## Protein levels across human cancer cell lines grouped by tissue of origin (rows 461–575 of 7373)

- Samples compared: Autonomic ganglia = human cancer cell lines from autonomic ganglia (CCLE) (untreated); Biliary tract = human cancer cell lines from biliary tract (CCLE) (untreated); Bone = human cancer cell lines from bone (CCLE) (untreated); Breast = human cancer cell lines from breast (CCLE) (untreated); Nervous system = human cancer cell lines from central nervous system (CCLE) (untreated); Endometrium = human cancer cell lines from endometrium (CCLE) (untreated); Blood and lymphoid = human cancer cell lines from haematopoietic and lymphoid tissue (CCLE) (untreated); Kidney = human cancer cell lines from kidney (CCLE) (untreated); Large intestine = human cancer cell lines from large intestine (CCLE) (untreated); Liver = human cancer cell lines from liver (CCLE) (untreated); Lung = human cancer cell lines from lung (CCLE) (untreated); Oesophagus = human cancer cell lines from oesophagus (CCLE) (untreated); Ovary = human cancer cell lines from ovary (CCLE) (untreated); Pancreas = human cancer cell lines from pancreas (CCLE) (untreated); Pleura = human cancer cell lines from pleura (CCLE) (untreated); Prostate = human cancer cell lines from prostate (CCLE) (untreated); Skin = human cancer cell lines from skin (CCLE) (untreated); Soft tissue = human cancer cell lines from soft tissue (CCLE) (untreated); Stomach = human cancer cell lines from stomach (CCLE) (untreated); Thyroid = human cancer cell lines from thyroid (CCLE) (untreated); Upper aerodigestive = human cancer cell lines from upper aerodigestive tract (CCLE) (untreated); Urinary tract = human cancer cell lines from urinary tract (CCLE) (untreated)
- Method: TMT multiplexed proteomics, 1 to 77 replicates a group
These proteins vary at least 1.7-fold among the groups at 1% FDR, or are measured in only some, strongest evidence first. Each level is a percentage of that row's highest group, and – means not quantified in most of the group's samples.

| Gene | Protein id | Autonomic ganglia | Biliary tract | Bone | Breast | Nervous system | Endometrium | Blood and lymphoid | Kidney | Large intestine | Liver | Lung | Oesophagus | Ovary | Pancreas | Pleura | Prostate | Skin | Soft tissue | Stomach | Thyroid | Upper aerodigestive | Urinary tract |
| --- | --- | --- | --- | --- | --- | --- | --- | --- | --- | --- | --- | --- | --- | --- | --- | --- | --- | --- | --- | --- | --- | --- | --- |
| VCAN | P13611 | 79 | 13 | 8 | 10 | 100 | 28 | 11 | 77 | 10 | 63 | 16 | 10 | 18 | 16 | 8 | 8 | 15 | 18 | 13 | 25 | 16 | 13 |
| P3H3 | Q8IVL6 | 71 | 7 | 42 | 18 | 74 | 24 | 11 | 18 | 13 | 23 | 18 | 20 | 25 | 17 | 59 | 23 | 31 | 100 | 12 | 43 | 18 | 16 |
| NCEH1 | Q6PIU2 | 10 | 64 | 9 | 21 | 37 | 22 | 10 | 77 | 24 | 20 | 27 | 20 | 31 | 53 | 45 | 9 | 19 | 9 | 24 | 100 | 45 | 28 |
| CRLF3 | Q8IUI8 | 18 | 21 | 28 | 30 | 27 | 32 | 100 | 38 | 35 | 32 | 34 | 29 | 26 | 27 | 31 | 33 | 34 | 35 | 35 | 24 | 30 | 36 |
| PTPN14 | Q15678 | – | 35 | 29 | 24 | 37 | 29 | 9 | 71 | 21 | 22 | 21 | 22 | 30 | 30 | 100 | 20 | 28 | 33 | 25 | 81 | 30 | 42 |
| GRHL2 | Q6ISB3 | 10 | 19 | 15 | 77 | 15 | 36 | 14 | 9 | 37 | 11 | 15 | 88 | 18 | 31 | 13 | 100 | 10 | 13 | 48 | 12 | 100 | 71 |
| DAB2 | P98082 | 6 | 68 | 48 | 16 | 55 | 7 | 13 | 67 | 16 | 40 | 14 | 11 | 16 | 20 | 100 | 13 | 50 | 33 | 22 | 34 | 16 | 17 |
| RBFOX2 | O43251 | 69 | 31 | 100 | 33 | 42 | 61 | 17 | 29 | 29 | 43 | 36 | 46 | 41 | 44 | 44 | 45 | 36 | 54 | 39 | 37 | 44 | 53 |
| GALK1 | P51570 | 49 | 30 | 39 | 41 | 36 | 34 | 100 | 45 | 34 | 49 | 42 | 22 | 26 | 30 | 44 | 36 | 49 | 36 | 38 | 38 | 20 | 26 |
| SH3BP4 | Q9P0V3 | 36 | 62 | 79 | 51 | 100 | 55 | 17 | 83 | 51 | 75 | 48 | 51 | 76 | 64 | 72 | 25 | 58 | 54 | 58 | 65 | 56 | 46 |
| HAVCR1 | Q96D42 | – | 100 | 1 | – | – | 10 | – | 60 | – | 4 | – | – | – | – | <1 | – | – | – | – | – | – | – |
| MSN | P26038 | 41 | 23 | 21 | 20 | 41 | 23 | 42 | 72 | 8 | 27 | 29 | 23 | 30 | 24 | 40 | 10 | 44 | 23 | 14 | 100 | 27 | 16 |
| TMEM132A | Q24JP5 | 56 | 49 | 49 | 72 | 63 | 74 | 19 | 78 | 37 | 52 | 47 | 89 | 53 | 56 | 71 | 100 | 30 | 78 | 37 | 64 | 95 | 53 |
| ADGRL2 | O95490 | 100 | 28 | 6 | 8 | 6 | 28 | 4 | 12 | 4 | 31 | 12 | 15 | 26 | 9 | 18 | 7 | 6 | 6 | 4 | 6 | 6 | 9 |
| HLA-DRA | P01903 | 5 | 5 | 6 | 10 | 6 | 4 | 100 | 9 | 9 | 7 | 8 | 7 | 7 | 9 | 4 | 7 | 23 | 5 | 7 | 5 | 11 | 6 |
| WLS | Q5T9L3 | 27 | 31 | 59 | 38 | 78 | 27 | 14 | 24 | 31 | 31 | 31 | 51 | 53 | 39 | 31 | 26 | 44 | 82 | 36 | 100 | 74 | 74 |
| SHFL | Q9NUL5 | 45 | 21 | 21 | 30 | 32 | 19 | 100 | 45 | 33 | 36 | 34 | 17 | 30 | 36 | 40 | 22 | 55 | 26 | 43 | 30 | 34 | 37 |
| PYCARD | Q9ULZ3 | 11 | 20 | 11 | 27 | 14 | 8 | 100 | 29 | 49 | 17 | 19 | 21 | 12 | 53 | 30 | 14 | 34 | 10 | 83 | 33 | 36 | 32 |
| TSPAN8 | P19075 | 26 | – | 17 | 6 | 4 | – | 5 | 9 | 81 | 9 | 7 | 7 | 7 | 11 | 6 | 8 | 6 | 8 | 100 | 5 | 4 | – |
| ACSM3 | Q53FZ2 | – | 32 | 7 | 8 | 7 | 19 | 17 | 29 | 25 | 19 | 9 | 6 | 10 | 11 | 9 | 100 | 9 | 9 | 21 | 5 | 10 | 6 |
| EDF1 | O60869 | 45 | 18 | 30 | 46 | 30 | 35 | 100 | 48 | 54 | 40 | 36 | 39 | 33 | 41 | 31 | 45 | 39 | 35 | 45 | 34 | 28 | 50 |
| ADAT2 | Q7Z6V5 | 26 | 14 | 37 | 27 | 20 | 35 | 100 | 20 | 41 | 30 | 32 | 31 | 18 | 19 | 25 | 27 | 33 | 29 | 34 | 17 | 29 | 26 |
| RPP25 | Q9BUL9 | 83 | 53 | 100 | 33 | 12 | 14 | 25 | 16 | 52 | 20 | 48 | 48 | 44 | 56 | 29 | 26 | 49 | 7 | 63 | 19 | 22 | 21 |
| PFN2 | P35080 | 91 | 12 | 100 | 41 | 66 | 36 | 12 | 57 | 13 | 27 | 38 | 33 | 40 | 34 | 82 | 36 | 38 | 90 | 15 | 37 | 25 | 50 |
| RAB27B | O00194 | 42 | 47 | 6 | 19 | 33 | 6 | 6 | 9 | 10 | 10 | 15 | 11 | 8 | 17 | 100 | 23 | 6 | 4 | 23 | 27 | 21 | 38 |
| JAM3 | Q9BX67 | 24 | 14 | 40 | 7 | 100 | 11 | 11 | 7 | 11 | 12 | 13 | 10 | 14 | 12 | 41 | 19 | 45 | 82 | 10 | – | 9 | 20 |
| CAVIN3 | Q969G5 | 5 | 14 | 8 | 11 | 9 | 4 | 6 | 85 | 10 | 16 | 10 | 19 | 21 | 42 | 100 | 6 | 28 | 7 | 10 | 85 | 69 | 25 |
| CHMP4A | Q9BY43 | 36 | 29 | 25 | 40 | 21 | 28 | 100 | 31 | 47 | 35 | 36 | 27 | 29 | 34 | 28 | 32 | 34 | 36 | 41 | 23 | 22 | 31 |
| COL1A2 | P08123 | 5 | 7 | 36 | 11 | 100 | 12 | 7 | 9 | 7 | 10 | 8 | 9 | 8 | 7 | 9 | 7 | 10 | 11 | 7 | 32 | 10 | 12 |
| PLS1 | Q14651 | 24 | 59 | 21 | 42 | 22 | 59 | 23 | 49 | 100 | 28 | 38 | 42 | 39 | 51 | 24 | 23 | 18 | 23 | 70 | 21 | 33 | 20 |
| EFHD1 | Q9BUP0 | 15 | 7 | 46 | 77 | 23 | 34 | 10 | 16 | 9 | 15 | 15 | 9 | 100 | 9 | 8 | 13 | 15 | 28 | 11 | 13 | 12 | 12 |
| UBE2G1 | P62253 | 23 | 25 | 22 | 30 | 22 | 25 | 100 | 36 | 32 | 32 | 35 | 27 | 22 | 22 | 19 | 28 | 27 | 27 | 32 | 15 | 24 | 26 |
| SH3BP1 | Q9Y3L3 | 40 | 22 | 32 | 47 | 21 | 39 | 100 | 20 | 46 | 33 | 26 | 71 | 28 | 43 | 34 | 32 | 51 | 31 | 48 | 36 | 54 | 29 |
| ARHGAP4 | P98171 | 32 | 19 | 20 | 16 | 13 | 17 | 100 | 13 | 29 | 19 | 29 | 13 | 13 | 16 | 9 | 13 | 17 | 14 | 26 | 10 | 15 | 13 |
| PPP6R1 | Q9UPN7 | 25 | 28 | 35 | 39 | 33 | 26 | 100 | 41 | 36 | 34 | 33 | 29 | 31 | 29 | 41 | 26 | 48 | 29 | 41 | 31 | 23 | 29 |
| ECE1 | P42892 | 46 | 27 | 33 | 43 | 64 | 58 | 15 | 40 | 22 | 44 | 34 | 27 | 49 | 47 | 36 | 54 | 22 | 66 | 29 | 100 | 30 | 57 |
| MYO5A | Q9Y4I1 | 21 | 40 | 29 | 37 | 65 | 29 | 30 | 44 | 31 | 29 | 37 | 30 | 26 | 35 | 82 | 29 | 100 | 29 | 26 | 90 | 42 | 35 |
| SPI1 | P17947 | – | – | 4 | – | 5 | 5 | 100 | – | – | – | – | – | – | – | – | 2 | – | 4 | – | 12 | – | – |
| EPPK1 | P58107 | 20 | 71 | 28 | 87 | 26 | 67 | 14 | 23 | 47 | 46 | 26 | 100 | 53 | 59 | 40 | 41 | 17 | 19 | 70 | 53 | 83 | 37 |
| ACYP1 | P07311 | 49 | 19 | 19 | 34 | 21 | 26 | 100 | 23 | 36 | 20 | 34 | 23 | 24 | 28 | 21 | 26 | 33 | 28 | 38 | 27 | 16 | 33 |
| TAGLN2 | P37802 | 74 | 44 | 22 | 53 | 47 | 21 | 100 | 70 | 38 | 38 | 35 | 34 | 36 | 25 | 25 | 38 | 35 | 10 | 46 | 41 | 32 | 52 |
| DCDC2 | Q9UHG0 | – | 69 | 19 | – | 5 | 100 | 6 | 51 | – | 38 | – | – | 61 | – | 29 | – | – | 8 | – | 12 | – | – |
| EMB | Q6PCB8 | 14 | 8 | 17 | 24 | 10 | 9 | 96 | 14 | 10 | 22 | 51 | 64 | 23 | 64 | 100 | 60 | 27 | 12 | 12 | 33 | 89 | 69 |
| SCARB2 | Q14108 | 51 | 70 | 41 | 42 | 100 | 40 | 16 | 58 | 52 | 37 | 44 | 29 | 40 | 60 | 67 | 58 | 73 | 42 | 46 | 45 | 34 | 35 |
| PLEKHG3 | A1L390 | 27 | 46 | 47 | 39 | 20 | 68 | 18 | 30 | 43 | 30 | 32 | 61 | 38 | 45 | 24 | 44 | 29 | 19 | 49 | 28 | 100 | 54 |
| KHDRBS2 | Q5VWX1 | – | 100 | – | – | – | – | – | – | – | – | – | – | – | – | <1 | – | – | – | 85 | – | – | – |
| AGPAT2 | O15120 | 4 | 80 | 45 | 62 | 56 | 55 | 40 | 62 | 79 | 89 | 54 | 70 | 68 | 71 | 84 | 50 | 48 | 42 | 66 | 100 | 82 | 72 |
| DST | Q03001 | 29 | 59 | 23 | 26 | 79 | 19 | 18 | 62 | 22 | 37 | 43 | 35 | 29 | 50 | 60 | 19 | 32 | 43 | 23 | 100 | 31 | 33 |
| PIN4 | Q9Y237 | 47 | 22 | 28 | 33 | 25 | 23 | 100 | 23 | 31 | 34 | 31 | 16 | 30 | 28 | 25 | 37 | 36 | 32 | 28 | 22 | 22 | 33 |
| JAG2 | Q9Y219 | 7 | 70 | 23 | 27 | 20 | 42 | 9 | 22 | 29 | 56 | 25 | 68 | 32 | 28 | 18 | 34 | 15 | 24 | 28 | 22 | 100 | 28 |
| MYO1G | B0I1T2 | 9 | – | 25 | 27 | 17 | 23 | 100 | 14 | 36 | 23 | 23 | 33 | 19 | 16 | 18 | 17 | 26 | 16 | 28 | 18 | 31 | 22 |
| AHNAK2 | Q8IVF2 | 27 | 100 | 9 | 19 | 65 | 25 | 6 | 46 | 13 | 11 | 24 | 54 | 26 | 58 | 56 | 10 | 14 | 34 | 22 | 75 | 65 | 20 |
| TSPAN15 | O95858 | – | 100 | 12 | 32 | 13 | 31 | 6 | 22 | 44 | 17 | 23 | 27 | 31 | 54 | 6 | 21 | 8 | 15 | 59 | 50 | 35 | 21 |
| MAP1A | P78559 | 67 | 12 | 82 | 11 | 100 | 12 | 17 | 15 | 9 | 8 | 20 | 8 | 14 | 8 | 31 | 14 | 17 | 37 | 8 | 15 | 13 | 14 |
| OTUD6B | Q8N6M0 | 49 | 31 | 33 | 43 | 30 | 31 | 100 | 40 | 40 | 31 | 44 | 37 | 39 | 35 | 37 | 47 | 42 | 22 | 41 | 40 | 24 | 37 |
| P3H1 | Q32P28 | 60 | 32 | 68 | 26 | 84 | 57 | 26 | 71 | 18 | 47 | 41 | 27 | 53 | 30 | 40 | 23 | 64 | 100 | 26 | 77 | 30 | 44 |
| NT5E | P21589 | 49 | 8 | 8 | 10 | 33 | 7 | 5 | 18 | 16 | 15 | 20 | 12 | 19 | 51 | 42 | 4 | 16 | 7 | 12 | 100 | 25 | 37 |
| TBC1D20 | Q96BZ9 | – | 30 | 25 | 21 | 33 | 21 | 12 | 26 | 16 | 30 | 24 | 18 | 19 | 23 | 25 | 28 | 30 | 27 | 23 | 100 | 23 | 34 |
| GLRX | P35754 | 30 | 16 | 19 | 23 | 17 | 21 | 100 | 38 | 43 | 46 | 36 | 10 | 15 | 20 | 43 | 16 | 36 | 12 | 16 | 43 | 16 | 20 |
| MTMR14 | Q8NCE2 | 37 | 33 | 30 | 50 | 34 | 33 | 100 | 40 | 48 | 40 | 40 | 40 | 33 | 35 | 56 | 43 | 51 | 30 | 42 | 44 | 24 | 40 |
| ZNF703 | Q9H7S9 | 5 | – | 100 | 12 | 12 | 12 | 9 | 9 | 41 | 11 | 9 | 13 | 12 | 14 | 12 | 10 | 18 | 16 | 41 | 6 | 12 | 17 |
| CDKN2C | P42773 | 100 | 12 | 41 | 18 | 22 | 13 | 92 | 37 | 14 | 19 | 22 | 11 | 13 | 17 | 13 | 21 | 21 | 25 | 17 | 17 | 14 | 18 |
| HLA-DRB1 | P01911 | 8 | 5 | 5 | 10 | 9 | 6 | 100 | 9 | 11 | 10 | 10 | 8 | 11 | 11 | 4 | 10 | 20 | 6 | 8 | 7 | 11 | 9 |
| NCS1 | P62166 | 100 | 44 | 48 | 21 | 47 | 38 | 10 | 44 | 22 | 20 | 24 | 27 | 25 | 18 | 41 | 26 | 31 | 40 | 22 | 35 | 20 | 33 |
| DBI | P07108 | 35 | 20 | 25 | 41 | 21 | 20 | 100 | 34 | 45 | 24 | 27 | 18 | 19 | 28 | 24 | 22 | 49 | 23 | 40 | 18 | 15 | 23 |
| ARVCF | O00192 | 36 | 32 | 28 | 28 | 27 | 83 | 12 | 23 | 30 | 28 | 23 | 33 | 32 | 24 | 17 | 100 | 18 | 18 | 26 | 23 | 40 | 26 |
| CD74 | P04233 | 8 | 7 | 7 | 13 | 11 | 11 | 100 | 22 | 13 | 22 | 12 | 8 | 13 | 21 | 6 | 10 | 23 | 10 | 11 | 8 | 15 | 11 |
| CTSS | P25774 | 9 | 6 | 18 | 15 | 14 | 4 | 100 | 22 | 17 | 13 | 9 | 14 | 13 | 58 | 17 | 5 | 13 | 5 | 26 | 16 | 54 | 15 |
| FOSL1 | P15407 | 82 | 15 | 9 | 16 | 25 | 19 | 6 | 23 | 19 | 11 | 18 | 20 | 16 | 48 | 100 | 4 | 26 | 14 | 28 | 40 | 40 | 45 |
| RCHY1 | Q96PM5 | 42 | – | 39 | 38 | 25 | 32 | 100 | 32 | 35 | 30 | 34 | 19 | 34 | 31 | 27 | 43 | 40 | 35 | 35 | 33 | 29 | 36 |
| ICAM2 | P13598 | 15 | 12 | 10 | – | 11 | 11 | 100 | 11 | 31 | 14 | 13 | 9 | 16 | 39 | 10 | 14 | – | 5 | 11 | 14 | 11 | 23 |
| SLC27A2 | O14975 | 33 | – | 25 | 31 | 15 | 35 | 67 | 25 | 100 | 57 | 47 | 44 | 23 | 36 | 26 | 63 | 16 | 11 | 77 | 28 | 25 | 39 |
| TIMP3 | P35625 | 13 | 10 | 12 | 15 | 24 | 7 | 16 | 8 | 9 | 14 | 9 | 12 | 12 | 8 | 100 | 9 | 65 | 10 | 11 | 15 | 18 | 29 |
| MYBL2 | P10244 | 55 | – | 90 | 54 | 32 | 57 | 100 | 25 | 38 | 44 | 42 | 70 | 42 | 37 | 15 | 46 | 39 | 35 | 35 | 21 | 43 | 58 |
| CCDC12 | Q8WUD4 | 51 | 41 | 41 | 40 | 30 | 39 | 100 | 28 | 49 | 41 | 44 | 48 | 38 | 41 | 25 | 48 | 36 | 33 | 41 | 22 | 50 | 46 |
| CHURC1 | Q8WUH1 | 29 | 21 | 28 | 28 | 21 | 20 | 100 | 33 | 33 | 26 | 32 | 25 | 30 | 24 | 81 | 27 | 33 | 34 | 36 | 15 | 18 | 21 |
| NFKB1 | P19838 | 38 | 28 | 24 | 50 | 32 | 37 | 100 | 75 | 61 | 40 | 48 | 44 | 41 | 47 | 85 | 47 | 53 | 47 | 69 | 48 | 49 | 57 |
| IGFBP6 | P24592 | 11 | 14 | 11 | 11 | 30 | 15 | 6 | 18 | 12 | 10 | 12 | 28 | 14 | 60 | 48 | 11 | 12 | 17 | 11 | 37 | 100 | 33 |
| ARID3A | Q99856 | 33 | 16 | 26 | 21 | 9 | 27 | 92 | 13 | 33 | 100 | 21 | 34 | 25 | 17 | 14 | 13 | 21 | 54 | 21 | 16 | 25 | 29 |
| PDZK1 | Q5T2W1 | – | 52 | 5 | 7 | – | 10 | 5 | 100 | 9 | 35 | 5 | 5 | 10 | 7 | 6 | – | 5 | – | 8 | 4 | 6 | 7 |
| RAB34 | Q9BZG1 | 14 | 14 | 45 | 28 | 59 | 50 | 15 | 50 | 10 | 38 | 42 | 45 | 43 | 37 | 88 | 7 | 41 | 48 | 43 | 100 | 47 | 28 |
| TRAFD1 | O14545 | 32 | 12 | 34 | 44 | 25 | 28 | 100 | 31 | 32 | 30 | 32 | 37 | 25 | 27 | 32 | 50 | 32 | 38 | 29 | 15 | 37 | 40 |
| RFXAP | O00287 | 40 | 19 | 39 | 34 | 23 | 37 | 100 | 30 | 34 | 29 | 31 | 28 | 30 | 28 | 20 | 37 | 33 | 27 | 29 | 12 | 28 | 36 |
| EFNA5 | P52803 | 100 | 43 | 16 | 30 | 25 | 52 | 5 | 37 | 20 | 31 | 29 | 39 | 49 | 44 | 27 | 32 | 15 | 30 | 20 | 35 | 20 | 22 |
| NIBAN2 | Q96TA1 | 31 | 22 | 13 | 26 | 37 | 17 | 11 | 50 | 32 | 20 | 24 | 29 | 25 | 29 | 61 | 21 | 27 | 23 | 38 | 100 | 25 | 35 |
| VLDLR | P98155 | 4 | 100 | 17 | 9 | 27 | 33 | 8 | 39 | 7 | 12 | 15 | 11 | 18 | 9 | 8 | 18 | 14 | 6 | 5 | 23 | 14 | 23 |
| STK26 | Q9P289 | 80 | 39 | 31 | 52 | 20 | 28 | 100 | 39 | 48 | 40 | 41 | 48 | 45 | 37 | 43 | 44 | 29 | 32 | 56 | 10 | 36 | 37 |
| TFEB | P19484 | 34 | 49 | 26 | 39 | 20 | 32 | 100 | 29 | 45 | – | 35 | 32 | 35 | 22 | 5 | 31 | – | 25 | 37 | 19 | 26 | 28 |
| RTF2 | Q9BY42 | 39 | 22 | 27 | 45 | 30 | 28 | 100 | 40 | 42 | 36 | 36 | 40 | 38 | 37 | 35 | 34 | 45 | 29 | 39 | 32 | 36 | 36 |
| PCNP | Q8WW12 | 44 | 19 | 40 | 35 | 19 | 45 | 100 | 38 | 49 | 29 | 38 | 33 | 30 | 33 | 23 | 55 | 42 | 47 | 48 | 12 | 29 | 42 |
| ENAH | Q8N8S7 | 67 | 100 | 83 | 62 | 99 | 83 | 20 | 71 | 33 | 84 | 48 | 61 | 46 | 35 | 29 | 59 | 54 | 84 | 31 | 37 | 41 | 53 |
| C11orf54 | Q9H0W9 | 17 | 15 | 26 | 41 | 22 | 33 | 100 | 47 | 72 | 34 | 47 | 27 | 41 | 37 | 24 | 73 | 35 | 33 | 64 | 25 | 19 | 28 |
| RFTN1 | Q14699 | 19 | 12 | 10 | 22 | 73 | 10 | 47 | 56 | 8 | 17 | 17 | 12 | 28 | 12 | 100 | 14 | 36 | 25 | 6 | 96 | 38 | 57 |
| TFPI | P10646 | 72 | 16 | 35 | 11 | 40 | 6 | 7 | 50 | 11 | 67 | 54 | 13 | 12 | 69 | 100 | 75 | 7 | 26 | 22 | 49 | 14 | 80 |
| S100A14 | Q9HCY8 | 14 | 15 | 10 | 100 | 8 | 20 | 8 | 10 | 48 | 13 | 11 | 82 | 14 | 35 | 11 | 12 | 9 | 12 | 26 | 13 | 98 | 21 |
| TMPRSS2 | O15393 | – | – | – | – | – | – | – | – | 8 | – | – | – | – | – | – | 100 | – | – | – | 1 | – | – |
| P3H4 | Q92791 | 38 | 70 | 57 | 32 | 95 | 68 | 13 | 55 | 22 | 36 | 30 | 36 | 45 | 25 | 48 | 37 | 50 | 100 | 25 | 66 | 45 | 32 |
| NTM | Q9P121 | 2 | 2 | 26 | – | 6 | 1 | 1 | – | – | – | – | 1 | 1 | – | 15 | 2 | – | 9 | – | 100 | 1 | – |
| FOLR1 | P15328 | – | 100 | 3 | 5 | 4 | 18 | 2 | 8 | 4 | 2 | 3 | 4 | 43 | 5 | 2 | 3 | 3 | 3 | 9 | 4 | 3 | 3 |
| SIX4 | Q9UIU6 | 31 | 14 | 39 | 59 | 33 | 90 | 23 | 19 | 36 | 42 | 51 | 86 | 100 | 61 | 70 | 62 | 31 | 96 | 40 | 59 | 60 | 68 |
| PCBD1 | P61457 | 100 | 99 | 18 | 29 | 19 | 64 | 27 | 82 | 73 | 56 | 34 | 23 | 49 | 37 | 56 | 97 | 24 | 27 | 51 | 21 | 17 | 25 |
| SOWAHC | Q53LP3 | 62 | – | 60 | 53 | 52 | 49 | 16 | 68 | 54 | 56 | 45 | 79 | 51 | 49 | 67 | 49 | 46 | 44 | 71 | 100 | 49 | 55 |
| GMIP | Q9P107 | 29 | – | 28 | 53 | 30 | 29 | 100 | 47 | 55 | 26 | 38 | 37 | 38 | 34 | 42 | 23 | 41 | 27 | 45 | 50 | 31 | 49 |
| IL6ST | P40189 | 100 | 49 | 26 | 28 | 69 | 27 | 13 | 40 | 20 | 31 | 30 | 24 | 38 | 37 | 89 | 36 | 31 | 32 | 26 | 42 | 46 | 30 |
| MPRIP | Q6WCQ1 | 18 | 100 | 23 | 26 | 45 | 30 | 10 | 30 | 24 | 26 | 31 | 26 | 30 | 35 | 64 | 21 | 25 | 29 | 25 | 38 | 32 | 42 |
| NID1 | P14543 | 100 | 12 | 12 | 14 | 69 | 22 | 11 | 24 | 12 | 48 | 15 | 11 | 22 | 22 | 19 | 19 | 27 | 51 | 9 | 41 | 15 | 29 |
| PLOD1 | Q02809 | 45 | 45 | 54 | 38 | 100 | 59 | 20 | 61 | 19 | 46 | 35 | 39 | 39 | 33 | 30 | 30 | 57 | 98 | 36 | 85 | 60 | 52 |
| CCDC9B | Q6ZUT6 | 49 | 24 | 37 | 28 | 100 | 22 | 8 | 61 | 36 | 22 | 26 | 23 | 34 | 74 | 52 | 48 | 47 | 19 | 31 | 91 | 34 | 43 |
| BCAP29 | Q9UHQ4 | 42 | 50 | 29 | 36 | 100 | 38 | 20 | 50 | 30 | 31 | 47 | 38 | 45 | 48 | 47 | 47 | 82 | 41 | 35 | 76 | 54 | 42 |
| H1-1 | Q02539 | 4 | – | 8 | 18 | 8 | 7 | 7 | 8 | 5 | 37 | 7 | 64 | 9 | 6 | 27 | 5 | 21 | 19 | 9 | 57 | 100 | 7 |
| UCHL1 | P09936 | 84 | 7 | 87 | 8 | 51 | 9 | 7 | 61 | 8 | 10 | 40 | 9 | 22 | 7 | 100 | 9 | 7 | 36 | 6 | 27 | 8 | 9 |
| FNBP1 | Q96RU3 | 58 | 44 | 38 | 42 | 24 | 25 | 100 | 43 | 23 | 37 | 36 | 27 | 35 | 32 | 51 | 50 | 32 | 33 | 26 | 43 | 22 | 27 |
| NEXN | Q0ZGT2 | 14 | 6 | 17 | 13 | 69 | 24 | 12 | 70 | 10 | 31 | 20 | 11 | 33 | 12 | 100 | 10 | 10 | 95 | 9 | 38 | 24 | 44 |
| MVP | Q14764 | 47 | 42 | 12 | 24 | 58 | 13 | 11 | 100 | 41 | 19 | 32 | 20 | 28 | 49 | 69 | 16 | 41 | 22 | 43 | 79 | 30 | 35 |
| WWTR1 | Q9GZV5 | 35 | 61 | 47 | 55 | 80 | 65 | 15 | 83 | 26 | 42 | 48 | 64 | 55 | 59 | 57 | 18 | 87 | 100 | 38 | 42 | 50 | 71 |